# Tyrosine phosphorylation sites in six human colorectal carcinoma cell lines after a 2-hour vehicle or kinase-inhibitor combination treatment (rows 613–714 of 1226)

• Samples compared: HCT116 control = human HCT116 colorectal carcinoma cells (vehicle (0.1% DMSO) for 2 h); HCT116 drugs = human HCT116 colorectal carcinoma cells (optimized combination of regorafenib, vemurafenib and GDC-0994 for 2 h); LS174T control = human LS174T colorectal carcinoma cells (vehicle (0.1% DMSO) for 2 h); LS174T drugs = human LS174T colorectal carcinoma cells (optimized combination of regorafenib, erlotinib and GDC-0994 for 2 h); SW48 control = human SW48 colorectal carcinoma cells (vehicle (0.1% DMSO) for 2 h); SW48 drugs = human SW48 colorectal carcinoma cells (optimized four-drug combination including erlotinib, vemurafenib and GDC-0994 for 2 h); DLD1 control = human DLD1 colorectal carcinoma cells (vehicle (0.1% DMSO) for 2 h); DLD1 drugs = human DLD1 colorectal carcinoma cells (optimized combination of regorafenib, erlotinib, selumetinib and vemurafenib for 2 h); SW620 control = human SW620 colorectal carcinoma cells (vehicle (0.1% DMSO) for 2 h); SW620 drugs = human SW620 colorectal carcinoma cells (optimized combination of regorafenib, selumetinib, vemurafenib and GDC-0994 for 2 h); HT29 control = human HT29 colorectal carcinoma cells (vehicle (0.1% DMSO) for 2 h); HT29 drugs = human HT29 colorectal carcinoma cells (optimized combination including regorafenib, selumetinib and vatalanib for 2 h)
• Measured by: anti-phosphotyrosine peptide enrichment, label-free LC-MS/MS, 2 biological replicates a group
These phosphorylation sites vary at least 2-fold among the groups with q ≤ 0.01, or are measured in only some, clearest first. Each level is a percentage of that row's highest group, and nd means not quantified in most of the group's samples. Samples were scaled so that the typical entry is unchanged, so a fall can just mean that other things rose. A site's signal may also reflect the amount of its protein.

| Symbol | Site | Accession | Description | HCT116 control | HCT116 drugs | LS174T control | LS174T drugs | SW48 control | SW48 drugs | DLD1 control | DLD1 drugs | SW620 control | SW620 drugs | HT29 control | HT29 drugs |
| --- | --- | --- | --- | --- | --- | --- | --- | --- | --- | --- | --- | --- | --- | --- | --- |
| PLEKHA7 | Y470 | Q6IQ23 | Pleckstrin homology domain-containing family A member 7 | nd | nd | 7 | 8 | 100 | nd | nd | nd | 10 | 8 | 16 | 8 |
| MYDGF | Y102 | Q969H8 | Myeloid-derived growth factor | nd | nd | nd | 8 | 83 | 100 | nd | nd | 9 | 4 | 14 | 17 |
| ANXA5 | Y94 | P08758 | Annexin A5 | 52 | 57 | 24 | 27 | 39 | 27 | 35 | 37 | 15 | 15 | 70 | 100 |
| GBE1 | Y173 | Q04446 | 1,4-alpha-glucan-branching enzyme | 85 | 100 | 12 | 13 | 27 | 29 | 9 | 6 | nd | 14 | nd | nd |
| PXN | Y468 | P49023 | Paxillin | 9 | nd | 70 | 100 | 22 | nd | 54 | 81 | 25 | 35 | 47 | 47 |
| ARHGEF10L | Y152 | Q9HCE6 | Rho guanine nucleotide exchange factor 10-like protein | 5 | nd | 98 | 100 | 73 | 49 | 16 | nd | nd | nd | nd | nd |
| SNRNP70 | Y38 | P08621 | U1 small nuclear ribonucleoprotein 70 kDa | 100 | 73 | 16 | 7 | 8 | 10 | 15 | nd | 10 | nd | 34 | 21 |
| MCM7 | Y21 | P33993 | DNA replication licensing factor MCM7 | 100 | 92 | 25 | 24 | 16 | 13 | 7 | nd | nd | nd | 7 | nd |
| SYK | S295 | P43405 | Tyrosine-protein kinase SYK | 13 | 18 | 30 | 31 | 17 | 26 | 53 | 43 | 100 | 86 | 52 | 38 |
| ABI1 | Y213 | Q8IZP0 | Abl interactor 1 | 100 | 84 | 20 | 21 | 33 | 41 | 36 | 33 | 16 | 19 | 15 | 14 |
| LMO7 | Y838 | Q8WWI1 | LIM domain only protein 7 | nd | nd | 36 | 41 | 64 | 61 | 14 | 13 | 100 | nd | 43 | 36 |
| AHCTF1 | Y1790 | Q8WYP5 | Protein ELYS | 80 | 100 | 24 | 28 | 60 | 63 | 26 | nd | 16 | 17 | nd | nd |
| MERTK | Y929 | Q12866 | Tyrosine-protein kinase Mer | 10 | nd | nd | nd | 54 | 60 | 79 | 100 | 18 | 16 | 32 | 24 |
| KIAA1217 | Y397 | Q5T5P2 | Sickle tail protein homolog | 17 | 19 | 16 | 20 | 63 | 68 | 86 | 100 | 26 | 28 | 17 | 28 |
| CTNNA1 | Y280 | P35221 | Catenin alpha-1 | 83 | 100 | 16 | 21 | 41 | nd | 59 | 69 | 42 | 38 | 96 | 83 |
| DCTN2 | Y86 | Q13561 | Dynactin subunit 2 | 38 | 25 | 36 | 45 | 33 | 34 | 36 | 31 | 54 | 100 | 25 | 16 |
| CDK6 | Y13 | Q00534 | Cyclin-dependent kinase 6 | 8 | nd | 19 | nd | nd | nd | nd | nd | 93 | 100 | nd | nd |
| SPAG7 | Y189 | O75391 | Sperm-associated antigen 7 | 19 | 25 | 21 | 21 | 19 | 15 | 29 | 14 | 100 | 50 | 10 | nd |
| PDCD6IP | Y258 | Q8WUM4 | Programmed cell death 6-interacting protein | 8 | nd | 8 | 10 | 74 | 100 | nd | nd | nd | nd | nd | nd |
| EPHA2 | T587 | P29317 | Ephrin type-A receptor 2 | 57 | 51 | 22 | 25 | 25 | 34 | 19 | 30 | 18 | 17 | 100 | 93 |
| RAB2A | Y3 | P61019 | Ras-related protein Rab-2A | 14 | nd | 97 | 100 | 14 | 13 | 25 | 32 | nd | 12 | nd | nd |
| PTPN11 | Y279 | Q06124 | Tyrosine-protein phosphatase non-receptor type 11 | 46 | 58 | 49 | 36 | 23 | 37 | 82 | 100 | 24 | 25 | 19 | 22 |
| SIPA1L3 | Y1141 | O60292 | Signal-induced proliferation-associated 1-like protein 3 | nd | nd | 6 | 18 | 25 | 59 | 65 | 100 | 79 | 65 | 30 | 53 |
| PFN1 | Y129 | P07737 | Profilin-1 | 11 | 40 | 42 | 49 | 33 | 31 | 34 | 43 | 51 | 100 | 57 | 64 |
| SF3B2 | Y592 | Q13435 | Splicing factor 3B subunit 2 | 28 | 21 | 22 | 21 | 30 | 29 | 22 | 16 | 66 | 100 | 23 | 20 |
| PCNA | Y211 | P12004 | Proliferating cell nuclear antigen | 48 | 56 | 10 | 23 | 82 | 100 | 28 | 38 | 77 | 90 | 48 | 49 |
| KRT18 | Y36 | P05783 | Keratin, type I cytoskeletal 18 | 32 | 29 | 100 | 97 | 25 | 6 | 32 | 20 | 45 | 25 | 29 | 32 |
| SPTBN2 | Y1676 | O15020 | Spectrin beta chain, non-erythrocytic 2 | nd | nd | nd | nd | 8 | nd | nd | nd | 100 | 46 | nd | nd |
| MAGOH/MAGOHB | Y40 | P61326 | Protein mago nashi homolog | 100 | 94 | 21 | 27 | 13 | 15 | 52 | 65 | 22 | 40 | 25 | 23 |
| MAGI1 | Y373 | Q96QZ7 | Membrane-associated guanylate kinase, WW and PDZ domain-containing protein 1 | 49 | 26 | 30 | 36 | 17 | 13 | 34 | 45 | 100 | 65 | 42 | 58 |
| PUM1/PUM2 | Y784 | Q14671 | Pumilio homolog 1 | 16 | 25 | 16 | 22 | nd | nd | 52 | 100 | 13 | 17 | nd | 9 |
| ABL1 | Y226 | P00519 | Tyrosine-protein kinase ABL1 | nd | 45 | 9 | 12 | 39 | nd | 57 | 100 | 12 | nd | 25 | 56 |
| GAB2 | Y293 | Q9UQC2 | GRB2-associated-binding protein 2 | 16 | 28 | 28 | 25 | 22 | 24 | 31 | 33 | 98 | 69 | 47 | 100 |
| ZYX | Y20 | Q15942 | Zyxin | 23 | 20 | 68 | 71 | 93 | 100 | 36 | 35 | 23 | 17 | 91 | 62 |
| HSP90B1 | Y677 | P14625 | Endoplasmin | 65 | 69 | 12 | 17 | 100 | 60 | 5 | nd | 12 | 25 | 21 | 23 |
| SLC38A2 | Y20 | Q96QD8 | Sodium-coupled neutral amino acid symporter 2 | 28 | 23 | 14 | 14 | 44 | 36 | 8 | 5 | 100 | 92 | 16 | 15 |
| PKP2 | S225 | Q99959 | Plakophilin-2 | nd | nd | 64 | 100 | nd | 15 | 10 | 23 | nd | nd | nd | nd |
| NELFCD | Y56 | Q8IXH7 | Negative elongation factor C/D | 72 | 100 | 24 | 25 | 40 | nd | 22 | nd | nd | 7 | nd | nd |
| IMPDH2 | Y430 | P12268 | Inosine-5'-monophosphate dehydrogenase 2 | 81 | 100 | 30 | 32 | 21 | nd | 20 | 17 | 23 | 17 | nd | nd |
| ABLIM3 | Y487 | O94929 | Actin-binding LIM protein 3 | 10 | 14 | nd | nd | 22 | 26 | nd | nd | 14 | 11 | 100 | 100 |
| ZNF326 | Y93 | Q5BKZ1 | DBIRD complex subunit ZNF326 | 45 | 68 | 21 | 35 | 23 | 29 | 68 | 100 | 25 | 45 | 15 | 22 |
| EPS8L1 | Y529 | Q8TE68 | Epidermal growth factor receptor kinase substrate 8-like protein 1 | nd | nd | 11 | nd | 92 | 100 | 20 | 20 | nd | nd | 71 | 54 |
| MAGED1 | Y92 | Q9Y5V3 | Melanoma-associated antigen D1 | 66 | 85 | 46 | 47 | nd | nd | nd | nd | 100 | 68 | 16 | 12 |
| ANKRD36C | Y31 | Q5JPF3 | Ankyrin repeat domain-containing protein 36C | 87 | 100 | 14 | 18 | nd | 23 | 17 | 18 | 47 | 54 | 30 | 30 |
| TUT7 | Y77 | Q5VYS8 | Terminal uridylyltransferase 7 | 100 | 50 | 29 | 27 | 8 | nd | 13 | 18 | 25 | 35 | 34 | 33 |
| HNRNPA1/HNRNPA1L2 | Y341 | P09651 | Heterogeneous nuclear ribonucleoprotein A1 | 83 | 100 | 45 | 47 | 32 | 21 | 68 | 45 | 37 | 37 | 14 | 11 |
| KIAA1671 | Y733 | Q9BY89 | Uncharacterized protein KIAA1671 | 100 | 52 | 38 | 28 | nd | nd | nd | nd | 33 | nd | 14 | 11 |
| CHN1 | Y21 | P15882 | N-chimaerin | nd | nd | nd | nd | 46 | 100 | 25 | 8 | nd | nd | nd | nd |
| PREP | Y71 | P48147 | Prolyl endopeptidase | 100 | 94 | 21 | nd | 30 | 40 | 12 | nd | nd | nd | nd | 5 |
| ITGB4 | Y1469 | P16144 | Integrin beta-4 | nd | nd | 18 | 15 | 8 | 10 | 14 | 20 | 17 | 27 | 41 | 100 |
| ATAD2 | S342 and/or Y344 | Q6PL18 | ATPase family AAA domain-containing protein 2 | 14 | 15 | 16 | 14 | nd | 10 | 40 | 23 | 24 | 24 | 35 | 100 |
| COBL | Y867 | O75128 | Protein cordon-bleu | nd | 9 | 76 | 55 | 46 | 20 | 23 | 20 | 100 | 68 | nd | nd |
| PKM | Y175 | P14618 | Pyruvate kinase PKM | 17 | 20 | 13 | 16 | 73 | 100 | 7 | 21 | 14 | 13 | nd | nd |
| IFNGR1 | Y311 | P15260 | Interferon gamma receptor 1 | 13 | 18 | 16 | 19 | 20 | 19 | 94 | 100 | 21 | 30 | 73 | 48 |
| HCCS | Y61 | P53701 | Holocytochrome c-type synthase | 100 | 80 | nd | 9 | nd | nd | nd | nd | nd | nd | nd | nd |
| PEAK1 | Y635 | Q9H792 | Inactive tyrosine-protein kinase PEAK1 | 18 | 24 | 23 | 33 | 38 | 66 | 47 | 65 | 63 | 100 | 97 | 100 |
| PTPRB | Y1981 | P23467 | Receptor-type tyrosine-protein phosphatase beta | nd | nd | 30 | 29 | 27 | 29 | 11 | 11 | nd | nd | 100 | 90 |
| USP54 | Y1529 | Q70EL1 | Ubiquitin carboxyl-terminal hydrolase 54 | 8 | nd | 31 | 30 | 69 | 65 | 66 | 100 | 18 | nd | 33 | 37 |
| CTPS1 | Y96 | P17812 | CTP synthase 1 | 46 | 67 | 17 | 23 | 100 | 59 | 12 | nd | 38 | 45 | 44 | 56 |
| ACTR3 | Y16 | P61158 | Actin-related protein 3 | 70 | 70 | 79 | 95 | 30 | 13 | 83 | 100 | 57 | nd | nd | nd |
| RHBDF2 | Y339 | Q6PJF5 | Inactive rhomboid protein 2 | nd | 13 | 20 | 20 | 13 | 18 | 20 | 22 | 100 | 90 | 60 | 47 |
| NCK1 | Y105 | P16333 | SH2/SH3 adapter protein NCK1 | 39 | 29 | 100 | 33 | 36 | 67 | 48 | 19 | 57 | 12 | 13 | 8 |
| PKP4 | Y1160 | Q99569 | Plakophilin-4 | nd | nd | 14 | 12 | 68 | 100 | 35 | 40 | 33 | 25 | 29 | 31 |
| CTNND1 | S320 | O60716 | Catenin delta-1 | 10 | 7 | nd | nd | nd | nd | 12 | 14 | 11 | 18 | 100 | 64 |
| PAG1 | Y341 | Q9NWQ8 | Phosphoprotein associated with glycosphingolipid-enriched microdomains 1 | 10 | 9 | 100 | 76 | 22 | 21 | 22 | 33 | 17 | 14 | 9 | 13 |
| RNF13 | Y237 | O43567 | E3 ubiquitin-protein ligase RNF13 | nd | nd | 32 | 33 | nd | nd | 15 | nd | 69 | 100 | 62 | 49 |
| UTP23 | T144 | Q9BRU9 | rRNA-processing protein UTP23 homolog | 99 | 100 | 35 | 35 | 28 | nd | 38 | 55 | 7 | nd | nd | 36 |
| PPP1R2 | Y63 | P41236 | Protein phosphatase inhibitor 2 | 100 | 77 | 21 | 22 | 37 | 42 | 20 | 23 | 40 | 48 | 13 | 17 |
| IGF2BP2 | Y40 | Q9Y6M1 | Insulin-like growth factor 2 mRNA-binding protein 2 | 100 | 84 | 11 | 13 | nd | nd | 13 | 14 | 9 | 11 | 8 | 25 |
| ABL1 | Y232 | P00519 | Tyrosine-protein kinase ABL1 | 100 | nd | 35 | 13 | 39 | 84 | 36 | nd | 24 | nd | 22 | nd |
| BCAR3 | Y266 | O75815 | Breast cancer anti-estrogen resistance protein 3 | 53 | 48 | 16 | 12 | 39 | 10 | 31 | 29 | 66 | 47 | 52 | 100 |
| PKP4 | Y420 | Q99569 | Plakophilin-4 | 16 | 14 | 9 | 9 | 100 | 68 | 33 | 37 | 55 | 36 | 32 | 43 |
| EPHB3/EPHA6/EPHA4 | Y812 | P54753 | Ephrin type-B receptor 3 | nd | nd | 100 | 90 | 22 | 23 | nd | 8 | nd | 10 | nd | nd |
| CEP89 | Y157 | Q96ST8 | Centrosomal protein of 89 kDa | 84 | 100 | 27 | 23 | 72 | 45 | 22 | 17 | 25 | 19 | 30 | 63 |
| NAA15 | Y280 | Q9BXJ9 | N-alpha-acetyltransferase 15, NatA auxiliary subunit | 91 | 100 | 23 | 17 | 9 | 14 | 17 | nd | nd | nd | nd | nd |
| OCC1 | Y42 | Q8TAD7 | Overexpressed in colon carcinoma 1 protein | 10 | 10 | 11 | 13 | 10 | 8 | 26 | 33 | 26 | 27 | 75 | 100 |
| MINK1 | Y906 | Q8N4C8 | Misshapen-like kinase 1 | 9 | 6 | 27 | 25 | 26 | 29 | 36 | 24 | 7 | 8 | 54 | 100 |
| RNF20 | Y713 | Q5VTR2 | E3 ubiquitin-protein ligase BRE1A | 67 | 100 | 18 | 7 | 98 | 92 | 6 | 12 | 40 | 41 | 36 | 25 |
| TP53BP2 | Y610 | Q13625 | Apoptosis-stimulating of p53 protein 2 | 23 | 14 | 16 | 13 | 25 | 28 | 76 | 100 | 32 | nd | 13 | nd |
| MISP | Y95 | Q8IVT2 | Mitotic interactor and substrate of PLK1 | 17 | 20 | 100 | 78 | 32 | 19 | 83 | 53 | 83 | 49 | 77 | 52 |
| NECTIN3 | Y438 | Q9NQS3 | Nectin-3 | 19 | 22 | 96 | 100 | 11 | nd | nd | nd | nd | nd | nd | nd |
| RPS24 | Y81 | P62847 | Small ribosomal subunit protein eS24 | 65 | 53 | 18 | 21 | 87 | 100 | 21 | 25 | 43 | 58 | 68 | 73 |
| ANKS1A | Y834 | Q92625 | Ankyrin repeat and SAM domain-containing protein 1A | 27 | 29 | 42 | 44 | 27 | 20 | 25 | 23 | 67 | 69 | 96 | 100 |
| PHPT1 | Y116 | Q9NRX4 | 14 kDa phosphohistidine phosphatase | 42 | 40 | 98 | 100 | 79 | 97 | 25 | 28 | 71 | 89 | 40 | 39 |
| BCAR1 | T326 | P56945 | Breast cancer anti-estrogen resistance protein 1 | 22 | 35 | 23 | 24 | 28 | 35 | 56 | 80 | 77 | 87 | 88 | 100 |
| KHSRP | Y4 | Q92945 | Far upstream element-binding protein 2 | 8 | 11 | 21 | 29 | 13 | 19 | 34 | 41 | 62 | 100 | 22 | 13 |
| FAF2 | Y79 | Q96CS3 | FAS-associated factor 2 | 98 | 97 | 65 | 64 | 100 | 79 | 32 | 48 | 69 | 64 | 15 | 18 |
| PLEKHG1 | Y1042 | Q9ULL1 | Pleckstrin homology domain-containing family G member 1 | 92 | 71 | 10 | 13 | 73 | 100 | 36 | 54 | 18 | 26 | nd | 13 |
| EIF4A3 | Y155 | P38919 | Eukaryotic initiation factor 4A-III | 88 | 100 | 16 | 16 | 36 | 32 | 26 | 28 | 27 | 21 | 19 | 23 |
| DSC2/DSC3 | T822 | Q02487 | Desmocollin-2 | 12 | nd | 100 | 91 | 28 | 32 | nd | nd | 8 | nd | nd | nd |
| MISP | Y638 | Q8IVT2 | Mitotic interactor and substrate of PLK1 | 17 | 18 | 21 | 22 | 11 | 13 | 28 | 38 | 30 | 34 | 77 | 100 |
| RPS27A | Y148 | P62979 | Ubiquitin-ribosomal protein eS31 fusion protein | 100 | 88 | 26 | 26 | 41 | 43 | 23 | 29 | 29 | 29 | 36 | 38 |
| EPHA2 | Y694 | P29317 | Ephrin type-A receptor 2 | 45 | 40 | 10 | 12 | 44 | 61 | 22 | 30 | 10 | 10 | 100 | 96 |
| VIL1 | Y725 | P09327 | Villin-1 | nd | nd | 60 | 74 | nd | nd | 19 | 21 | 78 | 100 | 19 | 18 |
| EFNB2/EFNB1 | S325 | P52799 | Ephrin-B2 | nd | nd | 8 | nd | nd | nd | nd | nd | 30 | 20 | 42 | 100 |
| CFL1/CFL2 | Y89 | P23528 | Cofilin-1 | 17 | 18 | 36 | 44 | 19 | 16 | 23 | 28 | 100 | 91 | 32 | 33 |
| RPL15 | Y62 | P61313 | Large ribosomal subunit protein eL15 | 27 | 29 | 29 | 29 | 22 | 23 | 15 | 16 | 28 | 24 | 73 | 100 |
| PRAG1 | Y413 | Q86YV5 | Inactive tyrosine-protein kinase PRAG1 | 25 | 30 | 24 | 23 | 18 | 11 | 21 | 20 | 92 | 100 | nd | nd |
| PTBP1 | Y127 | P26599 | Polypyrimidine tract-binding protein 1 | 100 | 91 | 32 | 29 | 34 | 40 | 23 | 27 | 46 | 35 | 16 | 17 |
| RBM3 | Y127 | P98179 | RNA-binding protein 3 | nd | nd | nd | 59 | 14 | 9 | 86 | 79 | 100 | 64 | 64 | nd |
| AFAP1L2 | Y54 and/or Y56 | Q8N4X5 | Actin filament-associated protein 1-like 2 | nd | nd | 10 | nd | nd | nd | nd | nd | 100 | 83 | nd | 14 |
| KRT8 | Y282 | P05787 | Keratin, type II cytoskeletal 8 | 21 | 16 | 33 | 36 | 14 | 16 | 22 | 22 | 58 | 80 | 100 | 83 |